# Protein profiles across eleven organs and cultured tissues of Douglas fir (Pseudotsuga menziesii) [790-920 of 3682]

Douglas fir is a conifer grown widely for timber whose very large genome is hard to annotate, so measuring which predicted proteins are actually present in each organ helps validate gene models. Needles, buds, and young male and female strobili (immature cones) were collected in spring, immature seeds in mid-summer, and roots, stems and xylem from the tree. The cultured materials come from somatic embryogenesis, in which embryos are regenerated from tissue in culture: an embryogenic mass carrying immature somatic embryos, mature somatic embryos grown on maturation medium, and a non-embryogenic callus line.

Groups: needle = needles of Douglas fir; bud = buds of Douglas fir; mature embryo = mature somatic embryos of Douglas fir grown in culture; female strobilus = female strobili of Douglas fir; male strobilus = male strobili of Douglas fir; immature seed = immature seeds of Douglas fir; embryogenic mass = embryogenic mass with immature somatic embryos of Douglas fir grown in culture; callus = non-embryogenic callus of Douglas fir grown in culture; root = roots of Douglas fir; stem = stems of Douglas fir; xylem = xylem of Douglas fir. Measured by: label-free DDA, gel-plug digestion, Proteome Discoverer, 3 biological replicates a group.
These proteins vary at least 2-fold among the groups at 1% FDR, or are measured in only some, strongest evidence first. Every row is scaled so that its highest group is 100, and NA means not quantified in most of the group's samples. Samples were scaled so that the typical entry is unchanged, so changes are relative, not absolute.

| gene or accession | protein | needle | bud | mature embryo | female strobilus | male strobilus | immature seed | embryogenic mass | callus | root | stem | xylem |
| --- | --- | --- | --- | --- | --- | --- | --- | --- | --- | --- | --- | --- |
| PSME_00037418-RA | mavicyanin | 4 | 9 | 14 | 7 | 19 | NA | 22 | 6 | 100 | 3 | 3 |
| PSME_00036991-RA | not_annotated | 17 | 4 | 100 | 3 | 52 | 11 | 2 | 3 | NA | 98 | 60 |
| PSME_00021218-RA | glucan endo-1,3-beta-glucosidase 12 | 17 | NA | 1 | 9 | 4 | 2 | 7 | 100 | 1 | 21 | NA |
| PSME_00053179-RA | 17.6 kDa class I heat shock protein-like | NA | <1 | 7 | 1 | 2 | 100 | NA | <1 | 23 | 8 | 6 |
| PSME_00002055-RA | pyruvate dehydrogenase E1 component subunit beta-2, mitochondrial | 19 | 9 | 7 | 7 | 12 | 6 | 19 | 100 | 14 | 38 | 15 |
| PSME_00007084-RA | probable glucan 1,3-beta-glucosidase A-like | 17 | 1 | <1 | NA | 3 | NA | <1 | 2 | NA | 100 | 9 |
| PSME_00006788-RA | expansin-A8-like | 100 | 15 | 14 | 4 | 4 | 34 | 10 | 9 | 12 | 28 | 4 |
| PSME_00007776-RA | protein disulfide isomerase-like protein | 8 | 33 | 100 | 34 | 53 | 76 | 45 | 21 | 27 | 20 | 31 |
| PSME_00036307-RA | basic 7S globulin-like | 1 | 2 | 5 | <1 | <1 | NA | 34 | 100 | 1 | 11 | 1 |
| PSME_00014939-RA | Eukaryotic aspartyl protease family protein, putative isoform 1 | NA | 13 | NA | 2 | 18 | 5 | NA | 4 | 7 | 48 | 100 |
| PSME_00019854-RA | lipase-like PAD4 | 100 | 18 | 4 | 10 | NA | NA | NA | 24 | 2 | NA | NA |
| PSME_00025607-RA | calcium-transporting ATPase 4, endoplasmic reticulum-type | 29 | 19 | 33 | 56 | 88 | 100 | 47 | 3 | 22 | 10 | NA |
| PSME_00033902-RA | short-chain dehydrogenase reductase 2a | 3 | 10 | 39 | 14 | 41 | 30 | 66 | 100 | 12 | 3 | 4 |
| PSME_00017258-RA | uncharacterized hydrolase YNR064C-like | 100 | NA | NA | 3 | NA | NA | 1 | NA | NA | 20 | NA |
| PSME_00005336-RA | dynamin-2A-like | 37 | 58 | 16 | 49 | 51 | 10 | 15 | 19 | 21 | 57 | 100 |
| PSME_00030271-RA | beta-D-xylosidase 4 | 27 | 18 | 11 | 16 | 100 | 11 | 13 | 16 | 21 | 27 | 97 |
| PSME_00017936-RA | dihydrolipoyllysine-residue acetyltransferase component 2 of pyruvate dehydrogenase complex, mitochondrial-like isoform X2 | 40 | 21 | 12 | 13 | 23 | 13 | 18 | 32 | 32 | 40 | 100 |
| PSME_00041112-RA | Glycerol-3-phosphate acyltransferase 6 | NA | 13 | NA | 28 | 100 | NA | 4 | 1 | NA | 2 | NA |
| PSME_00054504-RA | Heterodimeric geranylgeranyl pyrophosphate synthase small subunit | 7 | 6 | 4 | 100 | 78 | 8 | 1 | 2 | 2 | 3 | 10 |
| PSME_00022495-RA | heterogeneous nuclear ribonucleoprotein 1-like isoform X1 | 4 | 2 | 61 | 1 | 27 | 15 | 100 | 86 | 3 | 41 | 5 |
| PSME_00011513-RA | polyadenylate-binding protein 2 | NA | 2 | 100 | 3 | 48 | 34 | 91 | 41 | 2 | 5 | NA |
| PSME_00012356-RA |  | NA | NA | NA | NA | 100 | NA | <1 | NA | 1 | 1 | <1 |
| PSME_00034789-RA |  | 36 | 6 | 7 | NA | 2 | NA | 2 | 100 | 3 | 58 | 18 |
| PSME_00051235-RA | 2-methyl-6-phytyl-1,4-hydroquinone methyltransferase, chloroplastic-like | 100 | 21 | 21 | 23 | 11 | 5 | 14 | 2 | 12 | 24 | 1 |
| PSME_00025314-RA | 3-ketoacyl-CoA thiolase 2, peroxisomal | 26 | 4 | 100 | 3 | 41 | 10 | 29 | 42 | 24 | 20 | 43 |
| PSME_00016967-RA | NADH dehydrogenase | 100 | 12 | 9 | 7 | 10 | 28 | 5 | 4 | 40 | 24 | NA |
| PSME_00026021-RA | carboxypeptidase Y-like | 1 | 17 | 2 | 4 | 32 | 30 | 5 | 13 | 9 | 76 | 100 |
| PSME_00053481-RA | major allergen Pru ar 1 | 100 | 6 | 13 | NA | 60 | 4 | NA | NA | 4 | 2 | 3 |
| PSME_00035744-RA | Fe superoxide dismutase 2 isoform 2, partial | 27 | 3 | 7 | 5 | 6 | 13 | 2 | 100 | 14 | 21 | 4 |
| PSME_00028770-RA | probable methyltransferase PMT26 | NA | 22 | 13 | 92 | 77 | NA | 100 | 3 | 41 | 3 | NA |
| PSME_00004842-RA | Haloacid dehalogenase-like hydrolase superfamily protein isoform 1 | 100 | <1 | NA | 9 | 2 | NA | 1 | 3 | NA | 15 | NA |
| PSME_00011991-RA | actin-like | 14 | 25 | 26 | 16 | 32 | 25 | 71 | 13 | 100 | 7 | 20 |
| PSME_00037603-RA | probable ADP-ribosylation factor GTPase-activating protein AGD8 | NA | 16 | 4 | 37 | 86 | NA | 48 | 15 | 100 | 2 | NA |
| PSME_00009233-RA | superoxide dismutase | 19 | 11 | 6 | 5 | 10 | 8 | 4 | 8 | 9 | 17 | 100 |
| PSME_00018556-RA | (DL)-glycerol-3-phosphatase 2 isoform X1 | 10 | 100 | 88 | 55 | 70 | 5 | 3 | 8 | 61 | 21 | NA |
| PSME_00010498-RA | glutathione S-transferase, amino-terminal domain protein | 100 | 7 | 17 | 5 | 16 | 36 | 46 | 53 | 24 | 30 | NA |
| PSME_00052788-RA | 2-methylene-furan-3-one reductase-like | 3 | 3 | 3 | 4 | 2 | NA | 9 | 12 | 2 | 16 | 100 |
| PSME_00026274-RA | formate dehydrogenase, mitochondrial | 13 | 9 | 7 | 7 | 22 | 24 | 14 | 57 | 100 | 54 | 26 |
| PSME_00000075-RA | alpha-mannosidase-like | 16 | 9 | 26 | 5 | 14 | 46 | 23 | 100 | 82 | 64 | 43 |
| PSME_00033686-RA | Xyloglucan endotransglucosylase/hydrolase protein 32 isoform 1 | 7 | 2 | 2 | 2 | NA | 12 | NA | <1 | NA | 100 | NA |
| PSME_00025127-RA | spermidine synthase 1 | 18 | 65 | 25 | 59 | 100 | 9 | 46 | 17 | 27 | 23 | 28 |
| PSME_00031527-RA | major allergen Pru ar 1 | <1 | NA | 7 | NA | 3 | NA | 65 | 6 | 100 | NA | NA |
| PSME_00017374-RA | glucan endo-1,3-beta-glucosidase-like | 100 | <1 | 10 | NA | 2 | NA | 25 | 33 | <1 | 4 | NA |
| PSME_00048762-RA | beta-amylase 1, chloroplastic | 5 | 9 | 10 | 20 | 100 | 37 | 17 | 3 | 21 | 19 | 10 |
| PSME_00005711-RA | not_annotated | 4 | 2 | 100 | 2 | 6 | 5 | NA | NA | 4 | 2 | NA |
| PSME_00009546-RA | probable 1-deoxy-D-xylulose-5-phosphate synthase 2, chloroplastic | NA | 5 | 10 | 62 | NA | 21 | 55 | 100 | 26 | NA | NA |
| PSME_00019358-RA | allene oxide cyclase 2, chloroplastic | 59 | 13 | 10 | 27 | 14 | 29 | 7 | 58 | 34 | 53 | 100 |
| PSME_00028204-RA | 3-demethylubiquinone-9 3-methyltransferase domain protein | 51 | 88 | 100 | 37 | 30 | 23 | 45 | 15 | 7 | 33 | 24 |
| PSME_00001070-RA | Alcohol dehydrogenase 1 | 9 | 16 | 98 | 21 | 16 | 21 | 21 | 100 | 10 | 5 | 43 |
| PSME_00021906-RA | D-2-hydroxyglutarate dehydrogenase, mitochondrial isoform X2 | 80 | 12 | 33 | 15 | 14 | 4 | 27 | 100 | 27 | 59 | 21 |
| PSME_00044973-RA | 60S ribosomal protein L6 | 4 | 26 | 63 | 52 | 7 | 100 | 43 | 3 | 4 | 3 | NA |
| PSME_00012232-RA | SH3 domain-containing protein isoform 3 | 9 | 16 | 5 | 31 | 34 | NA | 24 | 22 | 23 | 100 | 23 |
| PSME_00008316-RA | probable pectinesterase/pectinesterase inhibitor 51 | 13 | 6 | 4 | 11 | 2 | NA | 3 | 2 | NA | 35 | 100 |
| PSME_00032906-RA | 20 kDa chaperonin, chloroplastic | 100 | 61 | 21 | 51 | 27 | 12 | 15 | 14 | 14 | 33 | 38 |
| PSME_00037308-RA | endonuclease 4-like | 43 | 28 | 3 | 32 | 31 | 29 | 16 | 10 | 27 | 47 | 100 |
| PSME_00055291-RA | UDP-glycosyltransferase 74E1 | 71 | 6 | 1 | 39 | 24 | NA | 3 | 6 | 2 | 33 | 100 |
| PSME_00000400-RA | 60S ribosomal protein L21-1 | 13 | 48 | 53 | 65 | 20 | 100 | 48 | 19 | 38 | 22 | 6 |
| PSME_00014522-RA | glutathione S-transferase U17-like isoform X2 | 100 | 4 | NA | 7 | NA | 5 | 5 | 5 | NA | 2 | NA |
| PSME_00031559-RA | probable methyltransferase PMT21 | 3 | 38 | 17 | 100 | 47 | NA | 68 | 5 | 37 | 17 | NA |
| PSME_00003492-RA | polyadenylate-binding protein 2 | 6 | 73 | 86 | 69 | 87 | 63 | 100 | 76 | 29 | 58 | 6 |
| PSME_00010571-RA | tubulin alpha chain | 10 | 69 | 100 | 16 | 33 | 11 | 52 | 42 | 29 | 7 | 3 |
| PSME_00020382-RA | outer envelope pore protein 16, chloroplastic | 60 | 10 | 8 | 3 | 19 | 22 | 39 | 18 | 4 | 100 | 20 |
| PSME_00022629-RA | beta-hexosaminidase 2 | 100 | 5 | 3 | 6 | 6 | 2 | 4 | 7 | 3 | 18 | 4 |
| PSME_00033802-RA | clavaminate synthase-like protein At3g21360 | 6 | 5 | 16 | 6 | 9 | 13 | 5 | 9 | 10 | 11 | 100 |
| PSME_00002450-RA | heterogeneous nuclear ribonucleoprotein 1 | 1 | 5 | 100 | 5 | 12 | 6 | 63 | 59 | 5 | 11 | NA |
| PSME_00016911-RA | NADP-dependent isocitrate dehydrogenase | 20 | 43 | 42 | 66 | 43 | 82 | 38 | 69 | 100 | 39 | 8 |
| PSME_00016232-RA | endoglucanase 23-like | 9 | 20 | 13 | 22 | 27 | 12 | 23 | 31 | 29 | 34 | 100 |
| PSME_00007346-RA | DNA-directed RNA polymerase II subunit RPB2 | 100 | 31 | 57 | 28 | 3 | 7 | 21 | NA | 2 | 25 | NA |
| PSME_00048508-RA | peroxidase 12 | 17 | 1 | NA | NA | NA | 12 | NA | 20 | 43 | 100 | NA |
| PSME_00041350-RA | glyoxylate/succinic semialdehyde reductase 2, chloroplastic | 100 | 12 | 7 | 7 | NA | 10 | 6 | 16 | 3 | 29 | 6 |
| PSME_00056062-RA | probable rhamnose biosynthetic enzyme 1 | 20 | 63 | 9 | 100 | 85 | 13 | 47 | 26 | 88 | 19 | 9 |
| PSME_00040213-RA | peroxisomal membrane protein 11D-like | 100 | NA | 7 | <1 | 10 | 18 | NA | NA | NA | 13 | 2 |
| PSME_00043603-RA | lipoxygenase homology domain-containing protein 1-like | 6 | 10 | 9 | 5 | 7 | 42 | 32 | 100 | 5 | 21 | 19 |
| PSME_00054997-RA | BAHD acyltransferase DCR | 100 | 64 | 30 | 60 | 27 | NA | 2 | 1 | 1 | 4 | NA |
| PSME_00001895-RA | protein notum homolog isoform X1 | 5 | 7 | NA | 5 | 47 | NA | 59 | 100 | 2 | 84 | 82 |
| PSME_00025818-RA | CTP synthase-like isoform X1 | 100 | 23 | 47 | 23 | 28 | 13 | 31 | 32 | 3 | 31 | 9 |
| PSME_00020927-RA | glycine-rich RNA-binding protein RZ1A-like | 1 | 22 | 80 | 100 | 19 | 35 | 48 | 44 | 7 | 10 | NA |
| PSME_00005921-RA | isoleucyl-tRNA synthetase family protein | 20 | 50 | 89 | 58 | 11 | 100 | 96 | 9 | 4 | 32 | NA |
| PSME_00005638-RA | aspartic proteinase nepenthesin-1-like | 5 | 18 | 21 | 21 | 5 | 12 | 45 | 100 | 15 | 11 | 22 |
| PSME_00028051-RA | outer envelope pore protein 16-2, chloroplastic-like isoform X2 | 3 | 5 | 100 | NA | 2 | 39 | 12 | 15 | 7 | 32 | 19 |
| PSME_00012649-RA | laccase-13 | 7 | 7 | NA | 5 | 16 | NA | NA | 11 | 6 | 100 | 52 |
| PSME_00001805-RA | mitochondrial acidic protein MAM33-like | 5 | 42 | 58 | 45 | 47 | 29 | 61 | 100 | 34 | 28 | 46 |
| PSME_00005303-RA | heat shock protein 90-1 | 14 | 38 | 74 | 21 | 16 | 24 | 100 | 62 | 22 | 13 | 8 |
| PSME_00011309-RA | putative serine carboxypeptidase-like 23 | 7 | NA | NA | 4 | 100 | 2 | NA | 2 | NA | 3 | NA |
| PSME_00027373-RA | subtilisin-like protease SDD1-like | NA | 2 | 1 | <1 | <1 | 100 | 2 | 2 | 2 | 1 | NA |
| PSME_00008600-RA | glucosidase 2 subunit beta isoform X1 | 39 | 69 | 60 | 86 | 92 | 77 | 65 | 23 | 100 | 65 | 6 |
| PSME_00039273-RA | glutathione S-transferase F10-like | 22 | 100 | 4 | 74 | 96 | NA | 5 | 33 | 8 | 17 | 27 |
| PSME_00045070-RA | GDSL esterase/lipase At4g01130 | NA | 11 | 17 | 20 | 10 | 100 | 6 | 54 | 33 | 10 | 12 |
| PSME_00009850-RA | transmembrane protein 214 | 91 | 46 | 43 | 72 | 84 | 100 | 49 | 23 | 50 | 35 | 6 |
| PSME_00004919-RA | chaperone protein ClpB3, mitochondrial | <1 | 2 | 19 | NA | 6 | 11 | 14 | 19 | 4 | 8 | 100 |
| PSME_00023026-RA | 6-phosphofructo-2-kinase/fructose-2,6-bisphosphatase isoform X1 | 100 | 22 | 8 | 19 | 16 | NA | NA | NA | 2 | 11 | 10 |
| PSME_00023459-RA | serine carboxypeptidase-like | 26 | 3 | 100 | <1 | 5 | 23 | 51 | 34 | 4 | 2 | NA |
| PSME_00025526-RA | alcohol dehydrogenase-like 4 | 38 | 21 | NA | 100 | 9 | 17 | NA | NA | 3 | 17 | 6 |
| PSME_00039623-RA | ribulose-1,5 bisphosphate carboxylase/oxygenase large subunit N-methyltransferase, chloroplastic | 100 | 15 | 4 | 18 | 10 | NA | 2 | 8 | 1 | 14 | NA |
| PSME_00003232-RA | isoflavone reductase-like protein | 16 | 70 | 27 | 68 | 21 | 18 | 6 | 29 | 100 | 28 | 83 |
| PSME_00047699-RA | probable sarcosine oxidase | 22 | 10 | 42 | 7 | 7 | 65 | 6 | 100 | 93 | 19 | 9 |
| PSME_00049980-RA | peroxidase 56-like, partial | 4 | NA | NA | NA | 2 | NA | <1 | NA | 100 | NA | 4 |
| PSME_00022761-RA | quinone oxidoreductase-like protein 2 homolog | 100 | NA | 1 | NA | NA | NA | 10 | 18 | NA | NA | NA |
| PSME_00043730-RA | grpE protein homolog, mitochondrial | 100 | 28 | 12 | 28 | 21 | 19 | 8 | 15 | 8 | 42 | 68 |
| PSME_00041882-RA | probable histone H2B.3 | NA | 25 | 100 | 19 | NA | NA | 2 | <1 | NA | NA | NA |
| PSME_00044839-RA | benzyl alcohol O-benzoyltransferase | NA | 44 | 1 | 100 | 9 | NA | 17 | 7 | NA | 18 | 40 |
| PSME_00033660-RA | probable histone H2A.7 | 11 | 100 | 56 | 21 | 3 | 6 | 6 | 1 | 11 | 3 | NA |
| PSME_00040484-RA | nucleolar protein 56-like | 4 | 80 | 100 | 15 | 4 | 24 | 36 | 1 | 8 | 7 | 7 |
| PSME_00038197-RA | gamma-D-glutamyl-meso-diaminopimelate peptidase | NA | 10 | 3 | 35 | 23 | NA | 8 | 3 | 100 | NA | 5 |
| PSME_00003745-RA | L-gulonolactone oxidase | 100 | NA | 4 | 9 | 3 | 2 | 4 | 20 | 5 | 14 | 5 |
| PSME_00024073-RA |  | 10 | 12 | 13 | 7 | 32 | NA | 5 | 9 | 8 | 25 | 100 |
| PSME_00002692-RA | L-ascorbate oxidase homolog | 8 | 6 | 9 | 16 | 22 | NA | 96 | 100 | 46 | 34 | 26 |
| PSME_00042919-RA | syntaxin-61-like | NA | 1 | NA | NA | 5 | 3 | NA | 100 | NA | NA | NA |
| PSME_00011762-RA | cation diffusion facilitator family transporter | 100 | 4 | 5 | 19 | 3 | 21 | 6 | 14 | 6 | 3 | 1 |
| PSME_00037911-RA | Xylem bark cysteine peptidase 3 isoform 1 | 29 | 11 | 3 | 21 | 12 | NA | NA | 45 | 18 | 26 | 100 |
| PSME_00033303-RA | Uncharacterized protein isoform 2 | NA | 47 | 37 | 45 | 19 | NA | 3 | 40 | 100 | 66 | 56 |
| PSME_00010499-RA | nodal modulator 3 | 9 | 20 | 18 | 37 | 32 | 21 | 36 | 26 | 30 | 26 | 100 |
| PSME_00036239-RA | high mobility group B protein 1-like | 31 | 100 | 83 | 86 | 38 | NA | 6 | 7 | 24 | 8 | 3 |
| PSME_00014875-RA | stress responsive A/B barrel domain protein | 33 | 13 | 32 | 7 | 16 | 33 | 19 | 100 | 18 | 13 | 17 |
| PSME_00005904-RA | GRF1-interacting factor 1-like isoform X1 | 5 | 100 | 35 | 34 | 4 | NA | 10 | 13 | 11 | 9 | 64 |
| PSME_00000020-RA | NAD(P)-binding Rossmann-fold superfamily protein isoform 1 | 100 | 17 | 27 | 2 | 9 | 11 | 8 | 30 | 7 | 26 | NA |
| PSME_00030936-RA | Cellulase protein | 5 | 10 | 3 | 33 | 100 | NA | 1 | 21 | NA | NA | 8 |
| PSME_00016131-RA | probable rhamnose biosynthetic enzyme 1 | 23 | 51 | 6 | 59 | 100 | 6 | 37 | 8 | 79 | 20 | 15 |
| PSME_00004339-RA | 11-beta-hydroxysteroid dehydrogenase 1B | NA | 2 | 88 | NA | 100 | 19 | NA | NA | 4 | 6 | 24 |
| PSME_00003145-RA | 60S ribosomal protein L4 | 45 | 57 | 66 | 98 | 40 | 100 | 39 | 2 | 66 | 19 | NA |
| PSME_00044304-RA | chlorophyll a-b binding protein, chloroplastic | 100 | NA | NA | 7 | 14 | NA | NA | <1 | NA | 11 | NA |
| PSME_00009207-RA | endoplasmic reticulum-Golgi intermediate compartment protein 3 | 3 | 88 | 41 | 77 | 87 | 84 | 76 | 63 | 100 | 74 | 93 |
| PSME_00045631-RA | NAD(P)-binding Rossmann-fold superfamily protein | 100 | 2 | 2 | 3 | 2 | NA | NA | 12 | 1 | 22 | 7 |
| PSME_00011997-RA | plastidial pyruvate kinase 2 | 28 | 4 | 44 | 21 | 37 | 100 | 14 | 73 | 12 | 7 | NA |
| PSME_00052789-RA | (RS)-norcoclaurine 6-O-methyltransferase | 100 | NA | 3 | NA | NA | NA | 1 | <1 | NA | 1 | NA |
| PSME_00031611-RA | ribulose bisphosphate carboxylase/oxygenase activase, chloroplastic isoform X1 | 100 | NA | 2 | 2 | 11 | NA | 2 | 3 | 4 | 8 | 3 |
| PSME_00012089-RA | phospholipase D alpha 1-like | 12 | 100 | 25 | 36 | 9 | 11 | 6 | 5 | 12 | 19 | 8 |
| PSME_00036731-RA | purple acid phosphatase 4-like | 70 | 51 | 13 | 30 | 19 | 8 | 14 | 64 | 16 | 42 | 100 |
| PSME_00035266-RA | 7-deoxyloganetin glucosyltransferase | NA | 5 | NA | 8 | 3 | NA | 4 | 70 | 29 | 100 | 9 |
| PSME_00029989-RA | pectinesterase 31 | 6 | 12 | NA | 19 | 6 | NA | NA | 100 | 39 | 4 | 88 |
| PSME_00010799-RA | phosducin-like protein 3 isoform X1 | 28 | 82 | 39 | 63 | 82 | 17 | 30 | 36 | 100 | 66 | 4 |